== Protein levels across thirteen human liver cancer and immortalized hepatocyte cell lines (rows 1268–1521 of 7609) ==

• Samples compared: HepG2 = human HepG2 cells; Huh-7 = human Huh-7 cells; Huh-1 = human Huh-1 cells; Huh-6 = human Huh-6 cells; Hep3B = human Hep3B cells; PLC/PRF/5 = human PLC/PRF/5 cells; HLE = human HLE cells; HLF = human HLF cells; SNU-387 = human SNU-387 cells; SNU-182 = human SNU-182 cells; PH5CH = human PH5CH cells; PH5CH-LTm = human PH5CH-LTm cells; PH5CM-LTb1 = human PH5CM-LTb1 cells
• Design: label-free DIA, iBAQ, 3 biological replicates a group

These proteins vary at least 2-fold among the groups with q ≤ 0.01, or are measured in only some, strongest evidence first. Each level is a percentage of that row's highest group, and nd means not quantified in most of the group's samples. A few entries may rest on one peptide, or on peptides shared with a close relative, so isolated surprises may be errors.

Gene	Accession	Name	HepG2	Huh-7	Huh-1	Huh-6	Hep3B	PLC/PRF/5	HLE	HLF	SNU-387	SNU-182	PH5CH	PH5CH-LTm	PH5CM-LTb1
GLI2	P10070	Zinc finger protein GLI2	1	nd	nd	nd	nd	nd	39	50	100	67	57	55	44
HSP90B1	P14625	Endoplasmin	100	69	21	50	44	91	48	49	63	59	36	36	34
STBD1	O95210	Starch-binding domain-containing protein 1	23	100	69	26	66	35	10	6	33	10	15	11	16
SPAG5	Q96R06	Sperm-associated antigen 5	8	58	29	40	47	13	100	94	16	13	47	45	41
CKMT1A	P12532	Creatine kinase U-type, mitochondrial	9	11	100	38	4	5	nd	nd	nd	8	nd	nd	nd
CCNB2	O95067	G2/mitotic-specific cyclin-B2	8	25	32	53	50	9	28	21	14	12	69	97	100
KRT20	P35900	Keratin, type I cytoskeletal 20	nd	nd	45	nd	nd	100	nd	8	nd	nd	3	<1	nd
PLOD1	Q02809	Procollagen-lysine,2-oxoglutarate 5-dioxygenase 1	49	33	10	72	23	44	30	48	100	57	33	37	38
DLAT	P10515	Dihydrolipoyllysine-residue acetyltransferase component of pyruvate dehydrogenase complex, mitochondrial	44	100	40	69	50	73	45	32	34	40	14	16	18
TRIM31	Q9BZY9	E3 ubiquitin-protein ligase TRIM31	<1	2	100	nd	nd	8	nd	nd	nd	nd	nd	nd	nd
SMPD2	O60906	Sphingomyelin phosphodiesterase 2	3	19	15	<1	5	100	37	38	7	18	<1	nd	nd
COL8A1	P27658	Collagen alpha-1(VIII) chain	nd	nd	nd	nd	nd	nd	nd	nd	98	100	23	<1	nd
QDPR	P09417	Dihydropteridine reductase	100	96	28	72	56	67	68	67	38	60	22	24	22
ABHD3	Q8WU67	Phospholipase ABHD3	16	61	66	7	32	100	9	9	2	5	4	nd	nd
MBD2	Q9UBB5	Methyl-CpG-binding domain protein 2	42	49	58	10	39	46	66	49	100	44	63	72	65
DHRS7	Q9Y394	Dehydrogenase/reductase SDR family member 7	33	94	100	22	75	46	29	23	52	28	17	20	14
TCEAL4	Q96EI5	Transcription elongation factor A protein-like 4	39	14	19	34	18	55	50	49	79	57	76	92	100
SCD	O00767	Stearoyl-CoA desaturase	52	100	62	54	29	61	46	52	27	24	14	14	15
HSPA12A	O43301	Heat shock 70 kDa protein 12A	38	nd	2	71	nd	16	1	4	2	100	nd	nd	nd
LPCAT4	Q643R3	Lysophospholipid acyltransferase LPCAT4	35	12	91	35	23	67	86	79	72	100	80	76	94
HMOX1	P09601	Heme oxygenase 1	34	24	54	54	28	100	97	19	17	2	8	18	19
HSD17B12	Q53GQ0	Very-long-chain 3-oxoacyl-CoA reductase	65	37	52	41	94	77	22	25	31	100	22	19	22
RSU1	Q15404	Ras suppressor protein 1	19	26	20	36	21	37	44	43	100	25	35	36	37
ASPH	Q12797	Aspartyl/asparaginyl beta-hydroxylase	72	46	53	46	45	45	12	16	100	36	27	32	23
GFPT1	Q06210	Glutamine--fructose-6-phosphate aminotransferase [isomerizing] 1	60	62	41	50	21	100	19	31	35	38	17	12	12
CYTH3	O43739	Cytohesin-3	10	22	14	24	27	30	53	41	85	100	50	51	52
POF1B	Q8WVV4	Protein POF1B	<1	nd	100	3	nd	56	<1	<1	<1	nd	<1	nd	nd
REEP3	Q6NUK4	Receptor expression-enhancing protein 3	45	35	81	42	25	83	75	100	58	86	46	12	8
TSSK4	Q6SA08	Testis-specific serine/threonine-protein kinase 4	20	85	15	29	28	4	10	16	100	15	82	47	70
VNN1	O95497	Pantetheinase	1	3	100	1	nd	nd	nd	nd	nd	nd	nd	nd	1
CA12	O43570	Carbonic anhydrase 12	1	47	100	2	41	nd	nd	nd	41	nd	nd	nd	nd
SLC38A2	Q96QD8	Sodium-coupled neutral amino acid symporter 2	97	68	12	22	36	42	100	56	12	6	48	63	68
PTPRM	P28827	Receptor-type tyrosine-protein phosphatase mu	30	32	5	59	24	36	61	72	82	100	14	13	13
DLGAP5	Q15398	Disks large-associated protein 5	15	70	56	69	62	36	83	76	33	38	73	90	100
RACGAP1	Q9H0H5	Rac GTPase-activating protein 1	11	57	36	70	41	40	100	71	56	19	85	70	89
JUP	P14923	Junction plakoglobin	52	25	9	100	87	38	11	8	62	83	35	20	31
NUDT4	Q9NZJ9	Diphosphoinositol polyphosphate phosphohydrolase 2	59	46	22	100	83	37	19	14	16	27	29	20	16
RAB11FIP1	Q6WKZ4	Rab11 family-interacting protein 1	27	62	63	53	28	100	9	11	56	39	88	45	83
UNC93B1	Q9H1C4	Protein unc-93 homolog B1	14	22	15	32	16	29	nd	16	100	8	28	52	53
SLC25A24	Q6NUK1	Mitochondrial adenyl nucleotide antiporter SLC25A24	18	14	22	43	nd	23	33	42	34	100	40	42	46
TMED4	Q7Z7H5	Transmembrane emp24 domain-containing protein 4	80	44	32	100	69	90	48	60	67	95	40	23	14
TRIP10	Q15642	Cdc42-interacting protein 4	45	67	24	57	77	17	92	100	65	34	51	50	73
RNF138	Q8WVD3	E3 ubiquitin-protein ligase RNF138	6	<1	12	62	19	4	100	82	4	1	25	7	7
DDX52	Q9Y2R4	Probable ATP-dependent RNA helicase DDX52	71	44	100	91	49	75	59	57	13	63	38	38	41
DHRS11	Q6UWP2	Dehydrogenase/reductase SDR family member 11	100	9	99	96	11	39	4	5	42	9	37	15	22
USP28	Q96RU2	Ubiquitin carboxyl-terminal hydrolase 28	34	18	56	83	8	58	100	60	44	36	31	61	61
ACAD10	Q6JQN1	Acyl-CoA dehydrogenase family member 10	100	57	33	99	41	62	47	56	10	28	15	2	15
PYGB	P11216	Glycogen phosphorylase, brain form	42	35	22	43	20	16	49	57	100	35	43	57	72
FZD6	O60353	Frizzled-6	5	3	50	8	nd	nd	15	17	41	14	74	84	100
SERPINF1	P36955	Pigment epithelium-derived factor	100	73	21	53	70	9	10	15	72	23	53	24	49
ALAS1	P13196	5-aminolevulinate synthase, non-specific, mitochondrial	89	100	77	81	75	95	86	66	18	5	47	61	84
SEC11C	Q9BY50	Signal peptidase complex catalytic subunit SEC11C	100	20	22	19	25	78	52	61	11	3	2	nd	6
OLFML2A	Q68BL7	Olfactomedin-like protein 2A	nd	nd	nd	nd	nd	nd	nd	nd	100	3	1	<1	<1
ACADSB	P45954	Short/branched chain specific acyl-CoA dehydrogenase, mitochondrial	100	39	16	9	11	21	10	10	11	10	5	7	7
STMN1	P16949	Stathmin	17	52	13	17	31	19	100	98	97	45	59	41	27
LARP1B	Q659C4	La-related protein 1B	100	35	66	40	23	57	19	26	3	50	20	nd	<1
HIP1	O00291	Huntingtin-interacting protein 1	16	10	8	25	45	27	55	100	57	30	37	35	32
SMIM20	Q8N5G0	Small integral membrane protein 20	53	100	72	59	88	47	51	60	11	35	32	11	10
DHCR7	Q9UBM7	7-dehydrocholesterol reductase	21	100	25	31	40	26	16	15	37	15	18	14	12
LUM	P51884	Lumican	9	36	37	15	29	4	13	12	80	100	57	43	89
HIKESHI	Q53FT3	Protein Hikeshi	43	31	16	40	45	41	100	83	15	40	25	8	15
VARS1	P26640	Valine--tRNA ligase	50	44	52	18	100	52	42	46	28	31	37	40	44
SEPTIN10	Q9P0V9	Septin-10	13	24	23	28	62	28	36	46	100	33	42	30	29
INPP1	P49441	Inositol polyphosphate 1-phosphatase	28	79	17	38	68	100	12	14	60	26	20	15	9
TMEM192	Q8IY95	Transmembrane protein 192	40	46	29	35	33	43	33	42	8	9	63	95	100
CDKN1B	P46527	Cyclin-dependent kinase inhibitor 1B	100	40	18	33	22	60	35	35	28	nd	51	nd	2
SEL1L3	Q68CR1	Protein sel-1 homolog 3	5	47	30	15	100	nd	5	3	5	14	10	nd	6
CRACD	Q6ZU35	Capping protein-inhibiting regulator of actin dynamics	6	100	21	28	97	5	2	6	nd	16	nd	nd	nd
ULK3	Q6PHR2	Serine/threonine-protein kinase ULK3	25	22	42	5	100	58	26	29	10	56	12	3	nd
MELTF	P08582	Melanotransferrin	4	2	2	100	10	16	nd	nd	23	5	18	16	6
PDGFRB	P09619	Platelet-derived growth factor receptor beta	<1	<1	nd	nd	nd	nd	10	30	1	78	55	100	79
CD36	P16671	Platelet glycoprotein 4	11	nd	100	nd	<1	nd	nd	nd	<1	nd	nd	nd	nd
PRKAR1A	P10644	cAMP-dependent protein kinase type I-alpha regulatory subunit	32	39	22	31	80	87	41	42	100	26	49	50	48
ACOT7	O00154	Cytosolic acyl coenzyme A thioester hydrolase	30	58	24	70	21	46	58	58	100	70	54	63	78
MPP1	Q00013	55 kDa erythrocyte membrane protein	30	40	26	26	14	48	94	100	66	27	7	16	6
NTHL1	P78549	Endonuclease III-like protein 1	86	12	100	11	5	29	49	47	60	10	59	53	36
LMO7	Q8WWI1	LIM domain only protein 7	62	100	34	69	28	45	14	14	32	82	48	80	99
P2RX4	Q99571	P2X purinoceptor 4	10	32	8	22	2	100	6	7	nd	10	2	nd	nd
BRD3	Q15059	Bromodomain-containing protein 3	33	38	56	72	27	44	9	20	4	100	14	7	7
IFIT3	O14879	Interferon-induced protein with tetratricopeptide repeats 3	nd	nd	1	4	nd	nd	3	14	100	<1	12	30	25
ZYX	Q15942	Zyxin	24	59	26	44	73	18	55	63	100	90	82	77	66
NEDD4	P46934	E3 ubiquitin-protein ligase NEDD4	22	30	65	35	30	40	61	42	45	12	59	80	100
GPRC5C	Q9NQ84	G-protein coupled receptor family C group 5 member C	43	80	34	50	53	100	nd	nd	78	41	19	11	11
BCKDK	O14874	Branched-chain alpha-ketoacid dehydrogenase kinase	30	10	10	17	22	34	41	58	10	100	21	21	21
EPN3	Q9H201	Epsin-3	26	37	32	9	36	27	80	81	83	100	32	44	36
TRIM2	Q9C040	Tripartite motif-containing protein 2	nd	4	nd	31	4	5	66	100	42	66	5	nd	nd
KNSTRN	Q9Y448	Small kinetochore-associated protein	6	57	62	84	67	24	88	80	23	20	95	99	100
MFF	Q9GZY8	Mitochondrial fission factor	30	22	18	100	16	17	18	21	26	31	15	10	11
SDR39U1	Q9NRG7	Epimerase family protein SDR39U1	100	8	15	5	42	16	18	16	20	69	17	4	3
NEK3	P51956	Serine/threonine-protein kinase Nek3	84	62	16	100	7	39	59	62	3	4	10	12	25
KDM2A	Q9Y2K7	Lysine-specific demethylase 2A	20	100	38	25	48	18	29	29	78	13	35	40	37
RRAS	P10301	Ras-related protein R-Ras	13	17	23	16	19	32	72	67	100	25	29	27	27
MAP7D3	Q8IWC1	MAP7 domain-containing protein 3	18	29	21	19	23	11	36	25	56	52	79	83	100
MAPK7	Q13164	Mitogen-activated protein kinase 7	2	10	26	14	8	5	42	46	38	100	17	16	14
NF2	P35240	Merlin	18	26	20	17	15	16	93	100	60	52	65	66	50
SH2D4A	Q9H788	SH2 domain-containing protein 4A	13	52	21	20	65	33	100	82	26	36	50	43	34
SEPTIN6	Q14141	Septin-6	27	13	12	nd	48	52	66	65	16	100	41	48	48
DUS1L	Q6P1R4	tRNA-dihydrouridine(16/17) synthase [NAD(P)(+)]-like	100	55	96	83	30	62	23	37	13	82	25	3	3
ISG20	Q96AZ6	Interferon-stimulated gene 20 kDa protein	27	52	31	40	19	100	25	50	4	nd	13	8	9
ATAD2	Q6PL18	ATPase family AAA domain-containing protein 2	69	82	39	15	50	15	28	30	14	16	88	84	100
VPS37B	Q9H9H4	Vacuolar protein sorting-associated protein 37B	23	23	4	27	41	18	38	40	100	43	44	36	18
TSC2	P49815	Tuberin	38	52	44	60	49	12	100	97	91	83	90	99	99
DUS3L	Q96G46	tRNA-dihydrouridine(47) synthase [NAD(P)(+)]-like	48	35	100	49	63	43	40	21	13	15	12	8	8
ZNF629	Q9UEG4	Zinc finger protein 629	38	11	21	4	56	17	43	31	6	100	44	37	29
RABEP2	Q9H5N1	Rab GTPase-binding effector protein 2	41	32	25	10	90	29	43	37	100	18	77	83	56
VKORC1L1	Q8N0U8	Vitamin K epoxide reductase complex subunit 1-like protein 1	70	36	52	50	61	100	41	38	84	87	52	23	12
TBC1D8B	Q0IIM8	TBC1 domain family member 8B	15	41	19	8	23	72	9	16	100	2	nd	nd	nd
HPGD	P15428	15-hydroxyprostaglandin dehydrogenase [NAD(+)]	nd	7	12	100	9	nd	nd	8	nd	nd	2	nd	nd
GAS2	O43903	Growth arrest-specific protein 2	89	78	100	nd	52	nd	nd	nd	nd	9	nd	nd	nd
LTA4H	P09960	Leukotriene A-4 hydrolase	36	21	46	27	21	100	45	49	33	47	22	23	25
TPPP3	Q9BW30	Tubulin polymerization-promoting protein family member 3	5	nd	nd	91	nd	39	nd	nd	nd	100	2	nd	nd
VAMP2	P63027	Vesicle-associated membrane protein 2	21	19	15	20	10	25	31	31	100	20	34	44	38
UNC13D	Q70J99	Protein unc-13 homolog D	15	nd	nd	nd	<1	nd	<1	nd	<1	100	19	3	5
HGFAC	Q04756	Hepatocyte growth factor activator serine protease	29	81	23	100	70	45	10	9	56	52	26	15	21
TOMM34	Q15785	Mitochondrial import receptor subunit TOM34	45	34	39	100	22	23	39	39	19	23	40	50	53
BSDC1	Q9NW68	BSD domain-containing protein 1	21	58	39	31	28	4	48	30	100	40	30	19	24
MRPL34	Q9BQ48	Large ribosomal subunit protein bL34m	100	43	71	52	49	49	47	39	13	43	33	10	7
MLPH	Q9BV36	Melanophilin	5	nd	17	nd	nd	38	15	9	41	nd	52	100	67
ZEB2	O60315	Zinc finger E-box-binding homeobox 2	9	18	19	8	10	21	100	89	66	18	88	68	49
PCYOX1	Q9UHG3	Prenylcysteine oxidase 1	84	52	32	42	40	100	19	34	50	54	15	11	12
PTGS2	P35354	Prostaglandin G/H synthase 2	5	nd	<1	nd	nd	nd	nd	nd	<1	100	nd	nd	nd
B4GALT1	P15291	Beta-1,4-galactosyltransferase 1	31	46	14	87	31	51	3	10	100	29	12	7	15
ERP29	P30040	Endoplasmic reticulum resident protein 29	32	43	24	55	46	100	37	32	21	13	23	26	27
GMNN	O75496	Geminin	39	33	18	45	63	25	40	47	20	10	82	100	87
GOLM2	Q6P4E1	Protein GOLM2	17	25	35	13	12	57	9	12	100	28	31	31	30
TRIM65	Q6PJ69	E3 ubiquitin-protein ligase TRIM65	27	7	44	39	29	82	94	57	27	100	53	61	53
PFKFB3	Q16875	6-phosphofructo-2-kinase/fructose-2,6-bisphosphatase 3	14	24	46	25	69	85	100	97	13	20	34	30	36
MTFR1	Q15390	Mitochondrial fission regulator 1	59	100	47	31	27	37	61	32	7	42	94	94	92
UTRN	P46939	Utrophin	100	77	10	47	57	60	39	76	88	30	42	37	32
ADH1A	P07327	Alcohol dehydrogenase 1A	nd	5	100	nd	2	82	nd	nd	nd	nd	nd	nd	nd
PDE1C	Q14123	Dual specificity calcium/calmodulin-dependent 3',5'-cyclic nucleotide phosphodiesterase 1C	<1	nd	nd	1	nd	nd	nd	nd	100	7	29	18	<1
DHX30	Q7L2E3	ATP-dependent RNA helicase DHX30	63	63	100	57	47	56	66	52	15	48	54	65	79
LRP8	Q14114	Low-density lipoprotein receptor-related protein 8	23	21	77	39	nd	100	15	5	92	24	38	55	35
GALNT4	Q8N4A0	Polypeptide N-acetylgalactosaminyltransferase 4	15	15	18	11	7	100	3	6	9	4	21	2	3
RDH14	Q9HBH5	Retinol dehydrogenase 14	61	13	17	15	28	67	33	30	30	100	28	31	34
EFHD2	Q96C19	EF-hand domain-containing protein D2	19	15	19	80	15	18	33	49	100	20	41	57	45
CARS2	Q9HA77	Probable cysteine--tRNA ligase, mitochondrial	100	25	35	73	62	85	<1	11	89	81	28	44	49
TMEM41A	Q96HV5	Transmembrane protein 41A	55	33	42	86	30	100	8	13	6	20	11	11	8
NRP2	O60462	Neuropilin-2	nd	10	nd	45	1	nd	nd	nd	2	100	4	4	3
MICALL2	Q8IY33	MICAL-like protein 2	11	1	7	33	20	1	nd	13	89	35	72	100	80
SLC25A15	Q9Y619	Mitochondrial ornithine transporter 1	39	22	14	19	9	100	7	7	8	15	11	7	7
STXBP6	Q8NFX7	Syntaxin-binding protein 6	100	20	76	57	40	nd	<1	nd	nd	37	nd	nd	5
KLC2	Q9H0B6	Kinesin light chain 2	22	65	28	17	29	29	36	35	100	27	64	56	63
CAP1	Q01518	Adenylyl cyclase-associated protein 1	20	27	23	32	29	31	42	44	100	24	28	37	37
SKA1	Q96BD8	SKA complex subunit 1	7	38	15	100	24	13	49	51	20	6	48	40	37
GRAMD1A	Q96CP6	Protein Aster-A	29	19	3	49	5	67	4	5	23	100	16	26	19
LAMP1	P11279	Lysosome-associated membrane glycoprotein 1	18	47	13	74	80	69	16	20	97	39	65	98	100
CENPO	Q9BU64	Centromere protein O	34	27	51	100	25	3	71	65	19	34	59	82	40
ABCC1	P33527	Multidrug resistance-associated protein 1	100	4	41	24	22	24	22	53	40	46	50	45	47
PHLDB2	Q86SQ0	Pleckstrin homology-like domain family B member 2	28	66	6	37	39	nd	28	17	100	61	66	54	61
LRRC20	Q8TCA0	Leucine-rich repeat-containing protein 20	14	15	13	9	12	14	96	46	12	15	66	77	100
DOCK4	Q8N1I0	Dedicator of cytokinesis protein 4	100	97	66	3	41	85	87	31	14	17	9	20	nd
STK4	Q13043	Serine/threonine-protein kinase 4	46	26	22	37	22	28	70	70	47	30	72	88	100
GSDME	O60443	Gasdermin-E	94	24	35	46	53	nd	82	83	76	100	41	54	33
COL14A1	Q05707	Collagen alpha-1(XIV) chain	2	100	nd	6	5	nd	nd	nd	<1	3	nd	nd	nd
DNM1	Q05193	Dynamin-1	15	20	36	22	28	36	25	16	39	19	100	82	96
MAP3K20	Q9NYL2	Mitogen-activated protein kinase kinase kinase 20	12	75	63	47	29	44	69	62	60	87	93	79	100
APOBEC3F	Q8IUX4	DNA dC->dU-editing enzyme APOBEC-3F	15	8	9	32	1	23	23	100	4	12	23	12	10
GSTT1	P30711	Glutathione S-transferase theta-1	100	2	nd	nd	11	nd	<1	nd	5	3	1	nd	nd
SYNM	O15061	Synemin	8	39	37	23	34	2	72	100	21	5	14	9	11
PUS1	Q9Y606	Pseudouridylate synthase 1 homolog	51	20	100	43	22	54	14	19	11	12	18	16	16
MAN2A1	Q16706	Alpha-mannosidase 2	76	64	69	100	19	13	22	26	38	15	18	20	20
TXNRD2	Q9NNW7	Thioredoxin reductase 2, mitochondrial	40	19	70	15	35	35	10	9	7	100	10	7	4
PLAA	Q9Y263	Phospholipase A-2-activating protein	25	43	19	68	45	94	44	48	59	100	45	47	54
BCKDHB	P21953	2-oxoisovalerate dehydrogenase subunit beta, mitochondrial	57	24	38	23	29	100	32	23	27	48	17	2	9
NT5E	P21589	5'-nucleotidase	3	7	9	nd	7	6	7	12	100	<1	3	6	1
GOPC	Q9HD26	Golgi-associated PDZ and coiled-coil motif-containing protein	61	47	37	26	23	43	34	44	100	70	22	12	13
SURF2	Q15527	Surfeit locus protein 2	8	74	100	42	45	59	82	84	12	12	44	76	81
CHEK1	O14757	Serine/threonine-protein kinase Chk1	25	37	100	15	48	43	46	22	14	7	12	16	15
FCHSD1	Q86WN1	F-BAR and double SH3 domains protein 1	21	3	nd	37	10	nd	nd	nd	50	100	78	52	45
ACAD11	Q709F0	Acyl-CoA dehydrogenase family member 11	63	82	nd	87	41	100	nd	5	9	9	33	2	11
TESC	Q96BS2	Calcineurin B homologous protein 3	25	30	nd	3	100	75	nd	nd	nd	4	nd	nd	nd
CYBC1	Q9BQA9	Cytochrome b-245 chaperone 1	68	52	31	23	82	100	51	49	80	86	27	13	9
MAPRE3	Q9UPY8	Microtubule-associated protein RP/EB family member 3	12	17	50	44	11	23	97	84	100	97	29	41	34
FLNA	P21333	Filamin-A	17	17	10	28	17	9	26	53	100	48	33	26	31
CEP170B	Q9Y4F5	Centrosomal protein of 170 kDa protein B	54	59	76	75	82	68	6	5	95	100	53	21	89
EPB41L2	O43491	Band 4.1-like protein 2	39	86	22	18	59	63	37	47	100	19	27	38	37
PBRM1	Q86U86	Protein polybromo-1	64	100	86	96	69	8	43	27	33	79	89	66	71
DUSP9	Q99956	Dual specificity protein phosphatase 9	100	85	41	30	41	12	nd	nd	nd	nd	nd	nd	nd
DIPK2A	Q8NDZ4	Divergent protein kinase domain 2A	58	95	16	96	100	83	22	19	11	41	7	nd	8
HPRT1	P00492	Hypoxanthine-guanine phosphoribosyltransferase	33	12	39	49	19	96	97	65	100	42	65	66	65
NIPSNAP3A	Q9UFN0	Protein NipSnap homolog 3A	27	22	38	36	30	21	9	22	98	100	17	7	9
TAX1BP3	O14907	Tax1-binding protein 3	16	48	35	46	65	28	30	35	49	32	85	100	99
TM7SF2	O76062	Delta(14)-sterol reductase TM7SF2	65	19	36	33	100	86	nd	nd	nd	24	29	10	12
CPM	P14384	Carboxypeptidase M	<1	100	12	2	4	23	5	3	nd	4	nd	<1	nd
SERPINE2	P07093	Glia-derived nexin	28	7	2	31	nd	nd	<1	nd	70	100	nd	18	nd
WDR76	Q9H967	WD repeat-containing protein 76	6	30	61	20	23	34	60	59	41	nd	100	84	89
PLGRKT	Q9HBL7	Plasminogen receptor (KT)	28	16	nd	26	12	13	16	18	38	100	11	6	5
ERCC6	P0DP91	Chimeric ERCC6-PGBD3 protein	3	3	8	71	6	5	11	17	4	15	45	69	100
PCYT2	Q99447	Ethanolamine-phosphate cytidylyltransferase	100	99	37	41	59	30	12	20	34	12	14	15	11
TRNT1	Q96Q11	CCA tRNA nucleotidyltransferase 1, mitochondrial	37	19	40	37	42	14	26	17	11	100	32	33	32
FOXJ2	Q9P0K8	Forkhead box protein J2	5	9	2	18	5	12	76	44	90	12	70	71	100
ANO6	Q4KMQ2	Anoctamin-6	83	55	100	69	12	99	53	50	93	47	46	32	40
CYP2J2	P51589	Cytochrome P450 2J2	<1	2	100	nd	13	nd	nd	nd	nd	nd	nd	nd	nd
TBC1D10B	Q4KMP7	TBC1 domain family member 10B	52	19	13	23	79	39	83	89	71	100	79	63	55
MYDGF	Q969H8	Myeloid-derived growth factor	42	51	23	31	100	89	22	21	69	22	20	18	19
DCP1B	Q8IZD4	mRNA-decapping enzyme 1B	56	53	6	100	23	6	40	49	20	34	20	35	23
GRB7	Q14451	Growth factor receptor-bound protein 7	67	36	15	36	100	68	27	21	nd	11	9	2	9
ITGB5	P18084	Integrin beta-5	70	75	56	64	52	100	74	29	86	69	13	7	6
DOCK5	Q9H7D0	Dedicator of cytokinesis protein 5	40	15	6	8	26	28	69	28	60	13	81	66	100
RBCK1	Q9BYM8	RanBP-type and C3HC4-type zinc finger-containing protein 1	100	41	36	31	50	11	70	74	82	33	55	75	76
KIF16B	Q96L93	Kinesin-like protein KIF16B	91	99	87	100	12	33	63	68	5	39	43	15	23
MIF4GD	A9UHW6	MIF4G domain-containing protein	60	10	24	34	21	63	82	100	63	69	51	62	68
SEPTIN9	Q9UHD8	Septin-9	30	28	19	29	49	26	40	43	100	35	34	39	35
ISCA2	Q86U28	Iron-sulfur cluster assembly 2 homolog, mitochondrial	30	19	4	6	36	5	75	32	71	41	74	87	100
MAGEB2	O15479	Melanoma-associated antigen B2	nd	100	1	3	nd	2	3	nd	nd	nd	nd	nd	nd
SEMA3B	Q13214	Semaphorin-3B	100	4	nd	22	2	1	nd	nd	nd	14	4	nd	nd
DOCK8	Q8NF50	Dedicator of cytokinesis protein 8	36	100	31	92	97	nd	58	50	nd	32	50	<1	nd
STK25	O00506	Serine/threonine-protein kinase 25	68	42	68	73	100	11	81	88	43	69	73	67	64
PLPP3	O14495	Phospholipid phosphatase 3	52	27	12	58	6	100	nd	6	81	17	10	24	7
ACSF3	Q4G176	Malonate--CoA ligase ACSF3, mitochondrial	100	4	39	8	58	26	4	12	7	48	25	19	21
ERF	P50548	ETS domain-containing transcription factor ERF	25	53	19	23	100	30	44	48	37	49	28	13	7
PTPRA	P18433	Receptor-type tyrosine-protein phosphatase alpha	84	34	19	69	19	12	31	25	100	46	45	36	30
FBLN1	P23142	Fibulin-1	38	90	20	82	57	17	21	16	91	100	74	56	92
SPTLC3	Q9NUV7	Serine palmitoyltransferase 3	73	68	100	28	2	2	2	2	4	nd	2	nd	nd
FMO5	P49326	Flavin-containing monooxygenase 5	100	5	38	4	12	67	3	6	5	2	2	3	3
MSRB2	Q9Y3D2	Methionine-R-sulfoxide reductase B2, mitochondrial	54	31	40	79	34	68	15	19	62	100	nd	5	nd
MYORG	Q6NSJ0	Myogenesis-regulating glycosidase	89	42	17	42	100	64	7	4	11	14	nd	1	8
VMA21	Q3ZAQ7	Vacuolar ATPase assembly integral membrane protein VMA21	9	4	18	11	13	11	22	24	100	17	18	42	53
SLC4A7	Q9Y6M7	Sodium bicarbonate cotransporter 3	24	35	20	9	18	37	100	95	10	21	22	15	16
FRYL	O94915	Protein furry homolog-like	25	19	24	11	66	43	73	98	73	40	100	92	98
IGF2	P01344	Insulin-like growth factor 2	71	100	17	12	42	4	23	14	32	86	8	58	28
RPS6KB2	Q9UBS0	Ribosomal protein S6 kinase beta-2	26	38	26	14	54	16	15	13	100	26	9	19	15
MAP7D2	Q96T17	MAP7 domain-containing protein 2	42	41	19	12	12	26	6	6	17	100	16	24	19
TRPV2	Q9Y5S1	Transient receptor potential cation channel subfamily V member 2	4	<1	nd	25	nd	nd	24	61	100	nd	nd	nd	nd
LARP6	Q9BRS8	La-related protein 6	<1	19	nd	5	1	nd	6	3	100	47	50	36	42
MACROH2A2	Q9P0M6	Core histone macro-H2A.2	100	15	10	72	92	1	2	5	1	35	29	37	28
ZNF316	A6NFI3	Zinc finger protein 316	16	20	24	37	92	6	18	14	6	13	59	100	79
SUMF1	Q8NBK3	Formylglycine-generating enzyme	24	19	4	55	100	23	30	13	5	40	14	27	25
ITM2B	Q9Y287	Integral membrane protein 2B	10	63	12	15	1	100	8	11	12	5	5	7	8
GLI3	P10071	Transcriptional activator GLI3	5	nd	2	nd	nd	nd	92	100	nd	85	61	50	38
BAIAP2	Q9UQB8	BAR/IMD domain-containing adapter protein 2	61	28	22	65	19	13	39	55	64	68	87	71	100
ARMC9	Q7Z3E5	LisH domain-containing protein ARMC9	21	8	nd	16	2	9	26	100	71	63	48	46	29
FASTKD5	Q7L8L6	FAST kinase domain-containing protein 5, mitochondrial	100	37	66	86	31	47	24	23	14	38	39	39	44
HEBP1	Q9NRV9	Heme-binding protein 1	22	53	13	100	18	25	28	21	53	13	29	41	43
ATPAF2	Q8N5M1	ATP synthase mitochondrial F1 complex assembly factor 2	37	14	22	32	19	20	8	8	12	100	18	12	18
PTMA	P06454	Prothymosin alpha	17	26	18	13	28	9	35	34	81	24	78	100	99
PUS10	Q3MIT2	tRNA pseudouridine synthase Pus10	100	58	40	51	40	43	4	9	nd	5	13	5	8
P4HTM	Q9NXG6	Transmembrane prolyl 4-hydroxylase	nd	nd	9	nd	nd	100	nd	nd	72	5	35	33	53
SELENOH	Q8IZQ5	Selenoprotein H	11	87	18	27	21	31	18	17	26	100	33	44	44
SHCBP1	Q8NEM2	SHC SH2 domain-binding protein 1	34	27	36	24	13	29	100	91	40	10	63	62	80
TPST1	O60507	Protein-tyrosine sulfotransferase 1	31	41	17	100	70	21	8	6	91	55	43	16	10
ARRB2	P32121	Beta-arrestin-2	59	20	47	32	62	41	25	33	25	11	100	58	99
YWHAQ	P27348	14-3-3 protein theta	23	30	24	11	30	25	69	50	100	65	36	67	63
SLC1A5	Q15758	Neutral amino acid transporter B(0)	62	16	56	49	40	100	61	62	56	24	46	61	52
MOGS	Q13724	Mannosyl-oligosaccharide glucosidase	100	40	24	42	46	81	16	22	39	32	16	16	16
ATP9A	O75110	Probable phospholipid-transporting ATPase IIA	49	64	41	61	72	57	40	nd	46	100	5	nd	nd
IGSF3	O75054	Immunoglobulin superfamily member 3	nd	26	26	56	12	100	7	2	3	7	3	7	9
ESPL1	Q14674	Separin	nd	38	52	81	44	30	58	59	8	10	54	56	100
KBTBD2	Q8IY47	Kelch repeat and BTB domain-containing protein 2	25	32	10	66	96	13	48	29	100	64	84	81	66
CCS	O14618	Copper chaperone for superoxide dismutase	12	82	15	12	30	14	22	16	100	18	18	15	16
DIAPH3	Q9NSV4	Protein diaphanous homolog 3	10	28	10	30	6	31	12	21	35	31	100	82	82
ASPHD1	Q5U4P2	Aspartate beta-hydroxylase domain-containing protein 1	56	nd	41	nd	nd	28	1	nd	nd	100	34	12	7
ACAT2	Q9BWD1	Acetyl-CoA acetyltransferase, cytosolic	45	100	39	28	60	54	19	24	13	17	31	16	13